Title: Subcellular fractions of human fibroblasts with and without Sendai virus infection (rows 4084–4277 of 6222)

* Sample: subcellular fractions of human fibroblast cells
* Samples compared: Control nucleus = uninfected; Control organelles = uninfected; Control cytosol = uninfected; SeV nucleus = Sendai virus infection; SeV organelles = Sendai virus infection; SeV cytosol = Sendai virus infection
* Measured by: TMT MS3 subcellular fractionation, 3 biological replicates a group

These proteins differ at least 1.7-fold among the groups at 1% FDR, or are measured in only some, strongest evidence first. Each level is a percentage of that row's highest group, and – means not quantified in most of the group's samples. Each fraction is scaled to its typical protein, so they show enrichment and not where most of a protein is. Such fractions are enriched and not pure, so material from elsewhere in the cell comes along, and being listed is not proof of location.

Symbol	Protein id	Control nucleus	Control organelles	Control cytosol	SeV nucleus	SeV organelles	SeV cytosol
SRCAP	Q6ZRS2	100	33	34	99	28	36
RPL32	P62910	56	94	42	58	100	36
HRH1	P35367	68	100	26	60	92	32
NMT1	P30419	34	100	37	33	90	35
EIF2AK3	Q9NZJ5	97	93	27	85	100	25
E2F4	Q16254	51	34	100	57	33	95
TUFT1	Q9NNX1	28	31	100	23	34	92
ZC3H7A	Q8IWR0	51	95	35	52	100	35
MGARP	Q8TDB4	74	90	26	73	100	25
BLOC1S4	Q9NUP1	29	66	100	27	70	95
NDUFB4	O95168	83	100	28	72	89	31
TOE1	Q96GM8	97	33	41	100	28	41
NUP188	Q5SRE5	99	40	61	100	38	63
HMGCL	P35914	92	100	30	83	92	31
TFB2M	Q9H5Q4	79	100	25	72	94	27
SAMD9L	Q8IVG5	35	64	27	45	100	57
CCN2	P29279	37	100	37	33	95	36
CDKN1A	P38936	50	17	48	97	28	100
CENPH	Q9H3R5	89	36	84	100	33	80
SEC24B	O95487	39	97	62	36	100	65
ZDHHC17	Q8IUH5	49	97	28	49	100	27
C2CD2L	O14523	84	100	23	87	94	25
SLC16A3	O15427	44	100	17	56	67	16
UBE2E3	Q969T4	33	35	91	34	35	100
ITGA11	Q9UKX5	68	100	32	65	90	32
CMTM3	Q96MX0	37	90	16	41	100	15
NPC2	P61916	40	100	29	42	90	35
COL2A1	P02458	61	100	30	47	76	26
MTX1	Q13505	67	100	29	69	88	27
TCF12	Q99081	94	35	86	100	29	65
DYNLRB1	Q9NP97	22	31	99	26	31	100
RAB3IL1	Q8TBN0	26	37	100	26	39	96
FXR2	P51116	45	79	41	45	100	37
RMDN1	Q96DB5	80	100	25	74	78	29
LAMC1	P11047	86	100	36	95	99	39
DBT	P11182	79	100	28	71	86	38
EDC4	Q6P2E9	29	73	100	33	82	89
MAP4K2	Q12851	25	46	76	21	44	100
RPS28	P62857	50	97	42	52	100	41
GTF2F2	P13984	100	39	85	92	41	96
RING1	Q06587	92	27	42	100	24	44
CEP131	Q9UPN4	34	100	59	32	87	72
KAT6A	Q92794	100	28	30	90	28	30
PTBP3	O95758	100	70	35	98	60	29
RPL4	P36578	54	99	43	56	100	37
PDPK1	O15530	37	62	96	36	70	100
RPL7	P18124	49	98	38	52	100	36
RMC1	Q96DM3	41	96	20	42	100	21
CHPF	Q8IZ52	60	100	31	67	93	26
SNX7	Q9UNH6	29	81	93	27	61	100
RPTOR	Q8N122	36	74	93	36	80	100
VAC14	Q08AM6	34	100	75	33	92	78
PRR14	Q9BWN1	99	25	30	100	27	28
HMGB2	P26583	100	34	56	94	33	63
ALDH1L2	Q3SY69	71	100	32	63	82	33
NSMAF	Q92636	19	22	82	21	21	100
TMX2	Q9Y320	77	100	20	76	98	36
RPL18	Q07020	53	100	42	48	98	37
PHAF1	Q9BSU1	32	52	98	32	60	100
SKP2	Q13309	100	32	68	96	30	69
FGD4	Q96M96	45	46	99	40	51	100
CBL	P22681	34	32	100	40	27	97
CKAP5	Q14008	39	100	46	39	100	46
PLEKHG2	Q9H7P9	32	34	100	34	42	95
VPS13C	Q709C8	42	71	100	42	78	94
CRTC3	Q6UUV7	23	21	100	49	23	54
BTF3	P20290	37	74	100	38	82	96
TANK	Q92844	26	46	100	26	44	86
OVCA2	Q8WZ82	22	20	100	23	23	94
SETX	Q7Z333	87	27	30	100	22	29
PPP3R2	Q96LZ3	9	18	56	11	14	100
SAMD9	Q5K651	32	54	32	48	100	39
ATL1	Q8WXF7	67	100	31	71	98	32
GPR108	Q9NPR9	24	100	35	32	100	28
POLE3	Q9NRF9	40	22	100	46	22	100
TANGO6	Q9C0B7	34	44	99	37	45	100
SHTN1	A0MZ66	21	22	100	18	22	97
NCAPH2	Q6IBW4	99	31	31	100	30	29
ARHGAP28	Q9P2N2	28	61	82	18	52	100
DUSP12	Q9UNI6	34	74	90	32	73	100
RPS15	P62841	41	86	38	43	100	37
NDUFAF4	Q9P032	81	100	23	78	77	18
MRPL3	P09001	90	100	29	82	99	26
RPL15	P61313	52	92	38	53	100	33
EIF4A1	P60842	34	46	96	34	49	100
VPS18	Q9P253	36	99	54	36	100	52
KATNIP	O60303	22	40	100	29	44	89
AP2M1	Q96CW1	66	98	45	65	100	42
TMEM168	Q9H0V1	42	100	26	43	97	22
BACH1	O14867	41	34	90	46	36	100
PLEKHA2	Q9HB19	32	37	93	30	37	100
ITCH	Q96J02	39	68	100	38	68	99
EMSY	Q7Z589	100	25	27	96	26	24
ITPKC	Q96DU7	21	31	100	20	32	98
DYNC1LI2	O43237	38	62	94	42	66	100
TRPM4	Q8TD43	74	100	36	72	94	35
ACTR3	P61158	39	47	100	39	52	97
PCDH18	Q9HCL0	76	100	26	67	75	22
TUSC3	Q13454	91	86	20	83	100	19
BAX	Q07812	22	43	100	24	45	90
TMEM43	Q9BTV4	100	100	25	97	97	22
MYH14	Q7Z406	55	34	100	54	36	95
ASH1L	Q9NR48	83	13	16	100	11	13
CACNA2D1	P54289	68	98	34	66	100	36
WNT5B	Q9H1J7	62	100	35	54	86	39
CYP4V2	Q6ZWL3	86	100	26	96	91	20
HSD17B4	P51659	68	100	26	65	86	30
VTI1B	Q9UEU0	37	100	33	36	99	34
GTF2B	Q00403	83	29	57	100	29	68
CLASP2	O75122	36	96	97	34	89	100
VIPAS39	Q9H9C1	33	65	92	30	68	100
ECH1	Q13011	71	100	24	64	97	25
MED6	O75586	100	22	20	86	17	20
PPP1R3D	O95685	25	43	100	22	38	100
TUFM	P49411	84	100	38	72	90	38
BGN	P21810	54	100	33	51	86	30
CYB5R1	Q9UHQ9	81	100	27	79	84	23
PIAS2	O75928	95	28	36	100	28	43
KAT8	Q9H7Z6	100	30	48	100	25	44
NLGN1	Q8N2Q7	70	95	26	61	100	21
USP34	Q70CQ2	87	37	90	82	33	100
CDC42	P60953	29	42	99	31	41	100
TFPI2	P48307	21	36	23	49	100	47
SIRPA	P78324	61	100	23	60	91	18
DMAP1	Q9NPF5	92	29	26	100	24	26
ARHGEF12	Q9NZN5	42	66	100	41	71	93
EML1	O00423	26	62	100	27	51	97
SLC26A11	Q86WA9	54	84	24	57	100	31
BLOC1S5	Q8TDH9	24	62	100	21	87	95
VPS16	Q9H269	36	91	48	35	100	48
LAYN	Q6UX15	46	89	28	46	100	25
CCDC9	Q9Y3X0	30	37	97	32	49	100
AMIGO2	Q86SJ2	57	100	25	42	73	25
GPRASP2	Q96D09	28	51	96	24	46	100
ARL8A	Q96BM9	27	93	32	29	100	31
ATF2	P15336	84	23	25	100	21	23
TRADD	Q15628	28	48	74	28	49	100
RREB1	Q92766	99	33	26	100	24	28
YIPF5	Q969M3	56	100	15	32	97	17
NKRF	O15226	100	38	37	95	31	38
PCK2	Q16822	92	100	41	81	90	38
HTATIP2	Q9BUP3	65	100	37	77	98	46
PDLIM5	Q96HC4	58	41	89	57	43	100
CS	O75390	70	100	30	67	87	29
ARSA	P15289	43	91	30	41	100	32
XPNPEP3	Q9NQH7	76	100	32	73	93	34
OSBPL3	Q9H4L5	34	54	100	48	68	56
MOB1B	Q7L9L4	37	95	98	35	90	100
USP1	O94782	95	34	50	100	28	52
TBX2	Q13207	100	27	35	79	27	21
RAB7A	P51149	50	100	37	52	96	38
NCK2	O43639	32	47	95	34	45	100
MRPL45	Q9BRJ2	68	93	22	61	100	23
NOTCH2	Q04721	65	100	29	65	93	31
FAM162A	Q96A26	63	100	22	55	78	22
CREBBP	Q92793	100	26	28	83	26	29
SLC30A9	Q6PML9	74	100	29	72	96	30
INTS2	Q9H0H0	100	41	36	99	36	30
NUBPL	Q8TB37	73	100	25	70	98	23
RPL11	P62913	47	100	39	48	88	36
RB1	P06400	89	47	76	100	39	74
ERCC4	Q92889	100	34	41	83	33	41
CCZ1B	P86790	36	97	53	35	100	55
TENT5A	Q96IP4	25	38	27	72	100	79
CCDC137	Q6PK04	100	42	32	99	29	32
EXTL3	O43909	44	100	33	47	91	34
NUFIP2	Q7Z417	53	100	33	53	100	31
LMO7	Q8WWI1	100	50	34	99	52	34
UQCC3	Q6UW78	71	100	11	53	77	9
MAGOHB	Q96A72	100	39	83	95	33	90
SLC27A4	Q6P1M0	72	98	26	65	100	26
TRPS1	Q9UHF7	100	38	42	95	34	41
GLE1	Q53GS7	95	51	28	100	43	29
DAB2	P98082	46	67	90	40	55	100
QSOX1	O00391	42	98	33	43	100	31
BPHL	Q86WA6	88	100	35	84	98	34
RPL22	P35268	52	100	39	52	93	37
FBXW8	Q8N3Y1	39	28	100	42	31	84
FST	P19883	61	97	37	60	100	36
ZFPM2	Q8WW38	67	21	46	100	20	60
VPS8	Q8N3P4	35	85	66	36	100	62
COX5A	P20674	72	94	31	75	100	28
UHRF2	Q96PU4	89	22	22	100	19	20
MYLK	Q15746	100	70	43	92	74	41
HDAC5	Q9UQL6	47	30	100	62	29	74
SNX19	Q92543	61	100	35	59	96	30
CLIP2	Q9UDT6	35	95	100	31	86	98
MTCL1	Q9Y4B5	44	93	100	42	97	90
METTL2A	Q96IZ6	20	37	100	22	41	95
COPS7B	Q9H9Q2	48	33	100	49	33	93
VPS51	Q9UID3	41	99	57	41	100	55
MGST3	O14880	100	47	11	81	45	10
OGFRL1	Q5TC84	29	54	100	28	54	97
PARP12	Q9H0J9	40	74	29	51	100	39